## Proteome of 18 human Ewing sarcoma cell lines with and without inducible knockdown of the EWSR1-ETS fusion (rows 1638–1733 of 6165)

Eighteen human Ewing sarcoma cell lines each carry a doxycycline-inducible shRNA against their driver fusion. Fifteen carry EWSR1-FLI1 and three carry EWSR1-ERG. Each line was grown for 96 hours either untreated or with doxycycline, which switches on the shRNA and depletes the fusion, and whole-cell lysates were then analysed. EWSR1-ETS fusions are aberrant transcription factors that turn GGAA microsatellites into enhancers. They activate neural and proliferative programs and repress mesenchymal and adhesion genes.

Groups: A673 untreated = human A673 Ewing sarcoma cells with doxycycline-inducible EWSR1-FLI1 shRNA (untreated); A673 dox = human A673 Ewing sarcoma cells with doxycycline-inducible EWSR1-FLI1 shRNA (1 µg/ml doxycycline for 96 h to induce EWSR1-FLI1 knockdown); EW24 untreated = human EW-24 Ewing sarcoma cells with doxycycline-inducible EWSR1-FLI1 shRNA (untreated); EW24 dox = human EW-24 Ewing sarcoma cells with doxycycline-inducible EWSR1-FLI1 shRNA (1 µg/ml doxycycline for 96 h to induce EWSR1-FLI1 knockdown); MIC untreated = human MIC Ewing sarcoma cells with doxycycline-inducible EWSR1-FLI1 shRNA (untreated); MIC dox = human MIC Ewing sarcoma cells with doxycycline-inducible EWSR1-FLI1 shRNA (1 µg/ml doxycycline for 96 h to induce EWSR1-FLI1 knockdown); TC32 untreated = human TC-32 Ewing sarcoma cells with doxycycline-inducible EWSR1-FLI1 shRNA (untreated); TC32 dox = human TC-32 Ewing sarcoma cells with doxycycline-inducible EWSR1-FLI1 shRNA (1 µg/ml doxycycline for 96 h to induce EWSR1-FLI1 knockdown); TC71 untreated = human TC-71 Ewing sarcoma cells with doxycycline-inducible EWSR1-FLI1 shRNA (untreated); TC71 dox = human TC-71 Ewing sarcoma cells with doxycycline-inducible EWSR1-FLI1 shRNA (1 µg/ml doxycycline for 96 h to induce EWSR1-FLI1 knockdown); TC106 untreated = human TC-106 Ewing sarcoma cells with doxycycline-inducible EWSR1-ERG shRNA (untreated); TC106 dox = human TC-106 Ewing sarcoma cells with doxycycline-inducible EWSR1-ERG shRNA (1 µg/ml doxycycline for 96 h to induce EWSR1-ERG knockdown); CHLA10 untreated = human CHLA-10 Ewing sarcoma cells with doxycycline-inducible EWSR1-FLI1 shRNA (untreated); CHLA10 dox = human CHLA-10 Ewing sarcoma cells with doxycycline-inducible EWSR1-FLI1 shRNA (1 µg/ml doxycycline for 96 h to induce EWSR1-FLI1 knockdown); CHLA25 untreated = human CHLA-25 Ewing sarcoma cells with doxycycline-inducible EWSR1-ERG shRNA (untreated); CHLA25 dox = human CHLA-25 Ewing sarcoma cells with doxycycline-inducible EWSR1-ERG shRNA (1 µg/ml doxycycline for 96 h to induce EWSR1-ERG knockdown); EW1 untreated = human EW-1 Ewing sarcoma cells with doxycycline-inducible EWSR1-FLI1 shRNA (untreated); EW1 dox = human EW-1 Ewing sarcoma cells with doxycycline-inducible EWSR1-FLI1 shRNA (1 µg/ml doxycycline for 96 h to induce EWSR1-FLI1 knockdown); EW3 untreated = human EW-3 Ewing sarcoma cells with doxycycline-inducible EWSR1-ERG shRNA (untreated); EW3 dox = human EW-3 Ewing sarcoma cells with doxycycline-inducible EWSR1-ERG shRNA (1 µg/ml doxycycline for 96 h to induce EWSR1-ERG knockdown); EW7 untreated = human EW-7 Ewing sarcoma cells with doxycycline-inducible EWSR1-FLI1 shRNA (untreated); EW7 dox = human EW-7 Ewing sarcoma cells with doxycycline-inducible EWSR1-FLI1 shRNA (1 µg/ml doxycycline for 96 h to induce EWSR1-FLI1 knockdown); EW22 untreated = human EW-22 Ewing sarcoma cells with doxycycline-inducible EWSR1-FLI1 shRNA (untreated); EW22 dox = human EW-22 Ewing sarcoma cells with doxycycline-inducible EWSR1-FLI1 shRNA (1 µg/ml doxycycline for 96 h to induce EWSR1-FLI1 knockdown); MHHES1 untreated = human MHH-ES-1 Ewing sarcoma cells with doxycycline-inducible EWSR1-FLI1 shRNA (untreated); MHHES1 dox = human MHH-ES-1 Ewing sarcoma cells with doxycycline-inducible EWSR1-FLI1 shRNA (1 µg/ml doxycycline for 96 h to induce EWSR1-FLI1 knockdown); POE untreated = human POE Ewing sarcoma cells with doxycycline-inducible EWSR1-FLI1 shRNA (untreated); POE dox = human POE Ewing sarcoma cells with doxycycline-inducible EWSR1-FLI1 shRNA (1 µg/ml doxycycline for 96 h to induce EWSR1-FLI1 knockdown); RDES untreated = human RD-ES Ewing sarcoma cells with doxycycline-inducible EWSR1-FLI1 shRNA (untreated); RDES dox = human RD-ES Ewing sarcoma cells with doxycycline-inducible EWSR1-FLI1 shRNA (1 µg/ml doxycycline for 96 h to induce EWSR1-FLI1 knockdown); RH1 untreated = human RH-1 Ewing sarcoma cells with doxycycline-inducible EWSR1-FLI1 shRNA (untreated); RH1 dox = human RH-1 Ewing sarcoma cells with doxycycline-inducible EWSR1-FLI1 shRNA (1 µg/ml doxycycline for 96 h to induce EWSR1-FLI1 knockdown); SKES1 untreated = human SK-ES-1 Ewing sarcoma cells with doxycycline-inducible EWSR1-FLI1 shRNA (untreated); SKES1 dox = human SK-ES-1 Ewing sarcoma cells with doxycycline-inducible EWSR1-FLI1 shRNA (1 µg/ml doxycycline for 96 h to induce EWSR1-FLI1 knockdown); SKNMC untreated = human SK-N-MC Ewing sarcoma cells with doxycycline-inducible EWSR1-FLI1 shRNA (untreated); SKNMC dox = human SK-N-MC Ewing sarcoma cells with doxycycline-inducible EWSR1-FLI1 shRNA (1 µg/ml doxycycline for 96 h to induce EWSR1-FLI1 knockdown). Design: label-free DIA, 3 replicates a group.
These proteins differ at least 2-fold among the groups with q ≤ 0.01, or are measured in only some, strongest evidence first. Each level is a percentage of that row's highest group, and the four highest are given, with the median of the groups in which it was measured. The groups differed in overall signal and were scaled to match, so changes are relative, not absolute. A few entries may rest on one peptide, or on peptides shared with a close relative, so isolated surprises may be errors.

• Carbonyl reductase [NADPH] 3 (CBR3): CHLA10 untreated (100), POE untreated (90), SKNMC untreated (80), CHLA10 dox (70), median of 36 (30)
• General transcription factor 3C polypeptide 1 (GTF3C1): TC71 untreated (100), TC71 dox (93), POE dox (91), RH1 untreated (90), median of 36 (52)
• Lipid droplet-regulating VLDL assembly factor AUP1 (AUP1): TC71 untreated (100), TC71 dox (95), A673 dox (68), A673 untreated (66), median of 32 (29)
• Nucleoside diphosphate kinase A (NME1): TC106 dox (100), TC106 untreated (84), TC71 dox (40), SKNMC untreated (39), median of 36 (25)
• Peroxiredoxin-like 2A (PRXL2A): EW7 dox (100), TC32 dox (86), TC71 dox (76), TC32 untreated (64), median of 36 (29)
• Rab3 GTPase-activating protein non-catalytic subunit (RAB3GAP2): TC106 dox (100), TC106 untreated (39), RDES dox (34), MHHES1 dox (31), median of 36 (22)
• Inosine triphosphate pyrophosphatase (ITPA): EW22 dox (100), EW22 untreated (99), CHLA25 dox (96), CHLA25 untreated (92), median of 36 (52)
• PRA1 family protein 2 (PRAF2): CHLA25 dox (100), EW22 dox (91), RH1 dox (71), CHLA10 dox (71), median of 34 (33)
• Elongation factor 1-alpha 2 (EEF1A2): A673 untreated (100), A673 dox (83), EW1 untreated (69), TC71 untreated (69), median of 36 (22)
• Serine/threonine-protein phosphatase 4 regulatory subunit 3B (PPP4R3B): MIC untreated (100), MIC dox (88), TC71 untreated (71), POE untreated (64), median of 36 (46)
• Oxaloacetate tautomerase FAHD1, mitochondrial (FAHD1): EW3 dox (100), EW7 dox (97), EW7 untreated (92), EW1 dox (91), median of 36 (47)
• Ras-related GTP-binding protein A (RRAGA): EW24 dox (100), EW24 untreated (91), CHLA10 dox (90), CHLA10 untreated (89), median of 36 (59)
• Endoplasmic reticulum junction formation protein lunapark (LNPK): EW7 dox (100), CHLA25 dox (73), CHLA10 dox (61), EW7 untreated (61), median of 36 (18)
• Myb-binding protein 1A (MYBBP1A): EW1 untreated (100), EW1 dox (83), TC71 untreated (55), TC71 dox (38), median of 36 (24)
• D-2-hydroxyglutarate dehydrogenase, mitochondrial (D2HGDH): EW7 dox (100), EW7 untreated (91), EW24 dox (19), EW24 untreated (16), median of 8 (13)
• Mitotic spindle assembly checkpoint protein MAD1 (MAD1L1): CHLA10 untreated (100), CHLA10 dox (96), TC71 dox (83), RH1 untreated (83), median of 36 (56)
• Phosphatidylserine synthase 1 (PTDSS1): SKES1 dox (100), TC32 dox (80), SKES1 untreated (79), MHHES1 untreated (71), median of 36 (46)
• Echinoderm microtubule-associated protein-like 1 (EML1): A673 dox (100), CHLA10 dox (98), A673 untreated (78), SKNMC dox (77), median of 28 (38)
• Transportin-2 (TNPO2): CHLA10 untreated (100), CHLA10 dox (94), POE untreated (73), A673 untreated (72), median of 36 (51)
• Anaphase-promoting complex subunit 4 (ANAPC4): RH1 dox (100), RH1 untreated (81), TC32 dox (58), SKNMC untreated (56), median of 24 (23)
• Kinesin-like protein KIF1A (KIF1A): SKNMC untreated (100), SKNMC dox (97), POE untreated (95), POE dox (86), median of 18 (46)
• Ubiquitin-conjugating enzyme E2 E3 (UBE2E3): RDES dox (100), MIC dox (96), CHLA10 dox (92), MIC untreated (75), median of 36 (38)
• NADH-ubiquinone oxidoreductase 75 kDa subunit, mitochondrial (NDUFS1): EW3 untreated (100), EW3 dox (97), TC71 untreated (93), EW7 dox (82), median of 36 (62)
• Cytochrome c oxidase subunit 2 (MT-CO2): EW7 dox (100), CHLA10 dox (97), CHLA10 untreated (95), EW3 untreated (72), median of 36 (52)
• WD repeat-containing protein 11 (WDR11): CHLA25 dox (100), EW1 untreated (39), TC106 dox (37), EW1 dox (36), median of 36 (14)
• L-2-hydroxyglutarate dehydrogenase, mitochondrial (L2HGDH): TC106 dox (100), TC106 untreated (60), MIC dox (52), MIC untreated (52), median of 36 (28)
• Receptor-type tyrosine-protein phosphatase S (PTPRS): A673 dox (100), A673 untreated (86), EW22 dox (72), SKNMC dox (72), median of 34 (36)
• Isopentenyl-diphosphate Delta-isomerase 1 (IDI1): TC71 untreated (100), CHLA25 untreated (98), TC32 untreated (81), CHLA25 dox (64), median of 36 (31)
• Zinc finger protein 579 (ZNF579): CHLA10 dox (100), CHLA10 untreated (71), RDES dox (66), SKES1 dox (60), median of 28 (22)
• NADH dehydrogenase [ubiquinone] 1 alpha subcomplex subunit 7 (NDUFA7): TC71 dox (100), TC71 untreated (76), EW3 untreated (73), CHLA10 untreated (72), median of 36 (49)
• Guanine nucleotide-binding protein G(I)/G(S)/G(T) subunit beta-2 (GNB2): CHLA10 dox (100), CHLA10 untreated (83), EW24 dox (57), EW22 dox (57), median of 36 (33)
• Sorting nexin-17 (SNX17): EW24 untreated (100), EW3 untreated (93), EW24 dox (86), TC71 untreated (83), median of 30 (44)
• Band 3 anion transport protein (SLC4A1): TC106 dox (100), TC106 untreated (100), EW1 dox (77), EW1 untreated (73), median of 36 (27)
• Ornithine aminotransferase, mitochondrial (OAT): RDES dox (100), RDES untreated (71), TC32 dox (64), TC32 untreated (58), median of 36 (26)
• Septin-11 (SEPTIN11): EW3 dox (100), A673 dox (92), TC71 dox (88), EW3 untreated (86), median of 36 (43)
• Spindlin-1 (SPIN1): POE dox (100), POE untreated (77), EW22 untreated (58), EW22 dox (58), median of 34 (32)
• Mitochondrial adenyl nucleotide antiporter SLC25A24 (SLC25A24): RDES dox (100), CHLA10 dox (99), CHLA10 untreated (82), RDES untreated (64), median of 36 (34)
• Cytospin-B (SPECC1): A673 dox (100), A673 untreated (69), EW1 dox (51), SKNMC dox (46), median of 26 (30)
• WD repeat-containing protein 44 (WDR44): CHLA10 untreated (100), CHLA10 dox (94), CHLA25 dox (74), SKNMC dox (61), median of 34 (38)
• tRNA (32-2'-O)-methyltransferase regulator THADA (THADA): RH1 dox (100), RH1 untreated (100), TC106 untreated (63), TC106 dox (56), median of 34 (29)
• NADH-ubiquinone oxidoreductase chain 2 (MT-ND2): CHLA10 untreated (100), CHLA10 dox (91), EW3 untreated (84), EW3 dox (80), median of 36 (53)
• Argininosuccinate lyase (ASL): RH1 untreated (100), RH1 dox (97), POE untreated (69), POE dox (62), median of 24 (26)
• Programmed cell death protein 2-like (PDCD2L): RH1 untreated (100), RH1 dox (82), EW1 untreated (51), RDES untreated (41), median of 34 (27)
• NCK-interacting protein with SH3 domain (NCKIPSD): MIC untreated (100), MIC dox (97), CHLA10 dox (51), CHLA10 untreated (48), median of 26 (33)
• Plakophilin-4 (PKP4): TC106 dox (100), EW7 dox (99), CHLA25 untreated (92), CHLA25 dox (89), median of 32 (34)
• Caprin-1 (CAPRIN1): A673 untreated (100), A673 dox (84), CHLA25 untreated (62), EW1 untreated (60), median of 36 (39)
• Probable cytosolic iron-sulfur protein assembly protein CIAO1 (CIAO1): CHLA25 dox (100), SKES1 dox (63), TC106 dox (60), TC106 untreated (60), median of 36 (12)
• WD repeat domain phosphoinositide-interacting protein 3 (WDR45B): SKES1 dox (100), MIC untreated (88), MIC dox (77), SKES1 untreated (77), median of 10 (54)
• Protein phosphatase 1F (PPM1F): EW22 dox (100), A673 dox (96), RDES dox (94), CHLA25 untreated (93), median of 36 (35)
• Tumor necrosis factor alpha-induced protein 8 (TNFAIP8): MHHES1 dox (100), TC32 dox (100), RDES dox (97), A673 dox (80), median of 34 (34)
• Ubiquitin-conjugating enzyme E2 variant 2 (UBE2V2): CHLA10 untreated (100), TC32 untreated (82), CHLA25 untreated (81), EW3 dox (80), median of 36 (58)
• AP-2 complex subunit mu (AP2M1): TC32 dox (100), EW3 dox (98), EW1 dox (98), EW3 untreated (97), median of 36 (67)
• SRSF protein kinase 1 (SRPK1): EW1 untreated (100), TC71 untreated (83), EW1 dox (73), RDES untreated (65), median of 36 (30)
• Serum paraoxonase/arylesterase 2 (PON2): TC71 dox (100), RDES dox (98), EW1 dox (80), EW7 dox (72), median of 32 (37)
• Protein unc-119 homolog B (UNC119B): POE dox (100), POE untreated (99), EW24 dox (95), EW24 untreated (86), median of 36 (40)
• Ribonuclease 3 (DROSHA): EW24 untreated (100), EW24 dox (97), POE dox (40), POE untreated (35), median of 12 (7)
• m7GpppX diphosphatase (DCPS): SKNMC dox (100), SKNMC untreated (82), MHHES1 dox (76), POE untreated (72), median of 36 (44)
• Histone acetyltransferase type B catalytic subunit (HAT1): CHLA10 dox (100), CHLA10 untreated (99), SKNMC untreated (74), EW7 dox (73), median of 36 (43)
• Transcriptional repressor NF-X1 (NFX1): EW3 untreated (100), TC71 dox (85), TC106 dox (83), TC106 untreated (77), median of 16 (19)
• NADH dehydrogenase [ubiquinone] 1 alpha subcomplex subunit 13 (NDUFA13): CHLA10 untreated (100), EW3 untreated (91), TC71 untreated (82), EW3 dox (82), median of 36 (50)
• Alpha-galactosidase A (GLA): POE untreated (100), POE dox (75), TC71 dox (71), RH1 dox (50), median of 32 (30)
• Tubulin alpha-4A chain (TUBA4A): EW22 dox (100), CHLA25 untreated (96), CHLA25 dox (90), EW24 dox (81), median of 36 (49)
• Proteasome activator complex subunit 2 (PSME2): TC106 dox (100), EW1 dox (74), MHHES1 dox (69), MHHES1 untreated (67), median of 36 (40)
• Dynamin-like GTPase OPA1, mitochondrial (OPA1): EW1 dox (100), EW1 untreated (75), MIC dox (65), MIC untreated (61), median of 36 (33)
• Bifunctional 3'-phosphoadenosine 5'-phosphosulfate synthase 1 (PAPSS1): EW7 untreated (100), EW7 dox (96), MIC dox (83), RH1 dox (77), median of 36 (46)
• Transmembrane protein 106B (TMEM106B): EW7 dox (100), CHLA10 dox (91), SKNMC dox (76), EW7 untreated (72), median of 36 (38)
• Acylglycerol kinase, mitochondrial (AGK): SKES1 dox (100), SKES1 untreated (81), CHLA10 dox (79), CHLA10 untreated (78), median of 36 (44)
• Ras-related protein Rab-5B (RAB5B): EW7 dox (100), EW7 untreated (89), POE dox (64), CHLA10 dox (63), median of 36 (35)
• Cyclin-dependent kinase 13 (CDK13): EW3 untreated (100), SKNMC untreated (99), CHLA10 untreated (82), SKNMC dox (72), median of 32 (35)
• DNA replication complex GINS protein SLD5 (GINS4): TC106 untreated (100), EW22 untreated (95), TC106 dox (85), EW24 untreated (73), median of 30 (49)
• Zinc finger C2HC domain-containing protein 1A (ZC2HC1A): SKES1 dox (100), EW1 dox (74), EW3 dox (64), SKES1 untreated (63), median of 28 (24)
• RNA-binding protein 28 (RBM28): EW1 untreated (100), TC71 untreated (98), EW1 dox (91), TC71 dox (70), median of 36 (50)
• CGG triplet repeat-binding protein 1 (CGGBP1): EW1 untreated (100), EW1 dox (73), MIC untreated (61), SKNMC dox (60), median of 36 (35)
• Mesoderm-specific transcript homolog protein (MEST): EW7 untreated (100), EW7 dox (86), MHHES1 dox (61), RDES untreated (60), median of 14 (21)
• Guanine nucleotide-binding protein subunit alpha-14 (GNA14): EW3 dox (100), EW3 untreated (83), POE dox (59), MHHES1 untreated (52), median of 14 (31)
• Histone-lysine N-methyltransferase 2B (KMT2B): RH1 untreated (100), RH1 dox (75), TC71 untreated (55), EW1 dox (46), median of 36 (28)
• AP-3 complex subunit sigma-1 (AP3S1): SKNMC untreated (100), SKNMC dox (97), TC32 dox (74), EW3 dox (73), median of 36 (40)
• Mitochondrial import inner membrane translocase subunit TIM50 (TIMM50): RH1 dox (100), RH1 untreated (95), EW1 dox (33), EW1 untreated (32), median of 36 (21)
• Mitochondrial ornithine transporter 1 (SLC25A15): TC71 untreated (100), TC71 dox (71), EW1 dox (59), EW1 untreated (49), median of 8 (8)
• Large ribosomal subunit protein bL33m (MRPL33): TC71 dox (100), EW22 untreated (69), MIC dox (55), TC106 untreated (52), median of 32 (30)
• 1-phosphatidylinositol 4,5-bisphosphate phosphodiesterase beta-3 (PLCB3): TC32 dox (100), TC32 untreated (83), CHLA25 dox (81), CHLA25 untreated (62), median of 36 (32)
• Nuclear cap-binding protein subunit 3 (NCBP3): EW1 dox (100), MHHES1 dox (94), SKES1 dox (87), EW1 untreated (86), median of 36 (44)
• Annexin A7 (ANXA7): A673 dox (100), A673 untreated (98), RDES dox (88), RDES untreated (77), median of 36 (43)
• WD repeat-containing protein 1 (WDR1): RDES dox (100), EW7 dox (71), A673 dox (65), EW7 untreated (63), median of 36 (28)
• UDP-glucose 4-epimerase (GALE): RH1 dox (100), RH1 untreated (86), SKES1 dox (56), SKES1 untreated (55), median of 36 (35)
• General transcription factor 3C polypeptide 5 (GTF3C5): RDES dox (100), TC71 untreated (89), TC71 dox (87), RDES untreated (61), median of 36 (36)
• DNA (cytosine-5)-methyltransferase 1 (DNMT1): RH1 untreated (100), EW1 untreated (87), RH1 dox (84), SKNMC dox (76), median of 36 (45)
• Protein ELYS (AHCTF1): EW1 untreated (100), EW1 dox (76), TC106 untreated (62), TC106 dox (57), median of 36 (24)
• Ras-related protein Rab-23 (RAB23): CHLA10 dox (100), SKNMC dox (82), CHLA10 untreated (76), EW22 untreated (71), median of 36 (40)
• Protein FAM50A (FAM50A): SKES1 dox (100), SKES1 untreated (99), RH1 dox (77), RH1 untreated (75), median of 36 (38)
• Cell cycle control protein 50A (TMEM30A): CHLA10 dox (100), CHLA10 untreated (95), EW7 untreated (80), EW7 dox (76), median of 36 (38)
• Dihydropyrimidinase-related protein 2 (DPYSL2): CHLA25 dox (100), CHLA25 untreated (98), EW3 dox (93), EW3 untreated (92), median of 36 (56)
• TBC1 domain family member 15 (TBC1D15): EW7 dox (100), RH1 untreated (80), EW7 untreated (80), POE untreated (79), median of 36 (45)
• UPF0488 protein C8orf33 (C8orf33): EW7 untreated (100), A673 untreated (85), EW7 dox (78), SKNMC dox (71), median of 36 (50)
• CXXC motif containing zinc binding protein (CZIB): CHLA25 untreated (100), TC106 dox (89), CHLA25 dox (78), TC106 untreated (78), median of 36 (45)
• Vesicle transport protein SFT2C (SFT2D3): MHHES1 dox (100), POE dox (61), MIC dox (59), POE untreated (59), median of 28 (19)